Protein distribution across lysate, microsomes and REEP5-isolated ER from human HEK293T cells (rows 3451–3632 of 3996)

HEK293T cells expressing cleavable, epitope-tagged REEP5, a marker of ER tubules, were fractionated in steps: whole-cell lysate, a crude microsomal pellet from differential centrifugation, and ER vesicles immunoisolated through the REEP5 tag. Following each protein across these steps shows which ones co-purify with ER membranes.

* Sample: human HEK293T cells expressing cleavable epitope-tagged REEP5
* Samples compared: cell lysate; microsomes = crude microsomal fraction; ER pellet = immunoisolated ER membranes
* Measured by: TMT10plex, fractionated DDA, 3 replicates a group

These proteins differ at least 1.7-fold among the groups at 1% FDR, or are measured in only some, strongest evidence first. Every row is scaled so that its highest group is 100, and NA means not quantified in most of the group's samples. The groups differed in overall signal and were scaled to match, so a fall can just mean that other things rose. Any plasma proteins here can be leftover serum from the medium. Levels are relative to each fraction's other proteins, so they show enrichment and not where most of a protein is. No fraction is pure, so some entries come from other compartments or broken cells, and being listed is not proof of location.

gene name,cell lysate,microsomes,ER pellet
EHMT2,100,84,52
IK,100,66,45
APAF1,51,49,100
BAZ2A,52,98,100
C7orf25,82,100,55
PIKFYVE,59,55,100
NUMB,57,94,100
NDUFS6,100,42,76
RCOR1,100,72,53
AURKB,90,100,52
TMA16,54,74,100
SUPT5H,100,60,54
NCK2,100,69,51
NUCKS1,100,78,49
DNAJB2,52,70,100
IGF2BP2,48,100,47
CDC23,73,100,56
SCAF8,76,53,100
BRAT1,100,100,48
TRAPPC5,100,68,53
SP1,100,57,49
GMPS,100,71,51
FAM204A,65,100,41
SLC7A2,55,100,92
TTYH3,47,81,100
RAP2C,43,100,64
WDR5,53,100,60
PSMD7,57,100,57
SUPT16H,100,78,49
TIPRL,100,76,52
MRTFA,100,60,48
VPS50,100,60,56
EYA3,100,67,52
ZFR,60,100,49
TRIM71,47,100,60
OGG1,54,64,100
CHMP7,100,52,95
LLGL1,54,73,100
HCFC1,100,65,46
SNRNP40,55,100,52
EDC3,56,86,100
PRRC2C,100,99,51
ZNF121,53,75,100
ACBD6,100,55,53
NAT10,47,100,45
ACLY,100,85,52
AMBRA1,57,60,100
SNX29,69,55,100
MCCC2,100,51,78
ZNF277,81,100,50
SART3,70,100,53
AP1G2,78,100,56
CARS2,100,50,89
MAGOH,54,100,47
MRTFB,100,60,48
KIF1B,100,64,53
AKAP1,51,46,100
PRKCI,100,92,57
ALMS1,56,63,100
UBA6,100,86,54
HADHA,100,47,55
RHOBTB3,52,100,97
SCARB2,45,85,100
GRK2,100,63,54
CFL2,100,74,53
PSMB2,54,100,74
NSMCE4A,100,76,50
AP2M1,64,100,56
MAP7,52,80,100
TRAF3IP1,51,57,100
ANAPC10,74,100,53
THOC1,66,100,55
SF3B3,63,100,49
HTATSF1,100,51,54
MAD1L1,100,72,53
QNG1,100,69,50
ZKSCAN5,50,100,85
NCAPD3,100,77,57
AGL,59,100,51
RAP2A,44,100,60
SNX3,99,100,49
CENPU,51,100,44
WDR26,84,100,57
NPLOC4,72,56,100
ADNP,100,63,47
NUP160,45,45,100
RGS10,100,78,52
CHD8,72,56,100
SRSF7,44,100,59
KCTD3,92,100,57
GEMIN6,49,94,100
RPUSD2,100,75,58
GTF3C4,78,100,54
HDLBP,100,57,55
FBXO28,53,84,100
PPP2R5A,100,80,54
HINT1,100,68,42
GRPEL2,100,48,75
PKM,100,75,53
PALD1,55,61,100
XRCC5,96,100,55
NEPRO,66,100,48
CCNH,100,56,58
KNL1,62,100,52
SSU72,100,61,46
TTC27,100,74,46
TTI2,100,85,49
OLA1,55,73,100
HUWE1,100,83,56
ACSF2,100,47,71
SLC30A9,85,44,100
PRRC2A,78,100,49
AACS,100,70,56
YY1,100,62,53
TSPAN7,42,100,84
CCDC91,100,63,57
CLPB,100,47,48
EXO1,71,53,100
DCAF6,100,64,52
DNM2,100,56,56
CTSA,53,87,100
FPGT,100,83,47
AP2B1,77,100,53
CNTRL,57,44,100
CFAP410,56,54,100
TSR3,91,100,52
MRPL43,100,50,70
S100A10,84,100,50
LRRFIP1,100,58,53
MRPS9,100,45,69
HELZ2,47,100,78
PSMD13,79,100,54
ANKRD44,62,57,100
MT-CO2,100,45,62
YJU2B,49,100,77
MED17,97,100,56
BSDC1,54,100,81
SMYD2,100,69,53
CIP2A,100,55,61
PRPF40A,78,52,100
NADSYN1,49,51,100
UBAC1,100,75,50
HNRNPUL2,50,100,61
SMPDL3B,47,88,100
PSMB1,58,100,64
THOC5,77,100,57
TRIM21,84,53,100
ACBD3,100,80,51
ZCCHC2,95,100,56
PRPF3,77,100,53
TTI1,100,75,46
CCDC144CP,49,50,100
RRN3,53,79,100
TOE1,93,100,53
RNF31,100,55,52
HMGCL,42,44,100
AP1B1,79,100,54
SIK3,72,52,100
YWHAG,100,73,54
FEN1,100,92,54
CDC42EP1,48,71,100
NCOA3,100,62,56
PHF6,100,93,51
AKR1B15,100,69,48
SNUPN,100,81,47
PPP2R1A,100,73,52
PDCL3,96,100,57
GMFB,100,79,51
RBM33,100,58,56
DHX29,100,72,52
PGM3,100,68,54
ABCF3,100,56,53
EDRF1,100,79,45
ARG1,50,72,100
HADHB,100,45,59
DEK,81,100,54
TERF1,100,75,46
HNRNPLL,100,78,48
CETN3,97,100,57
TOP3B,100,81,54
UBR4,71,100,54
MAX,83,100,51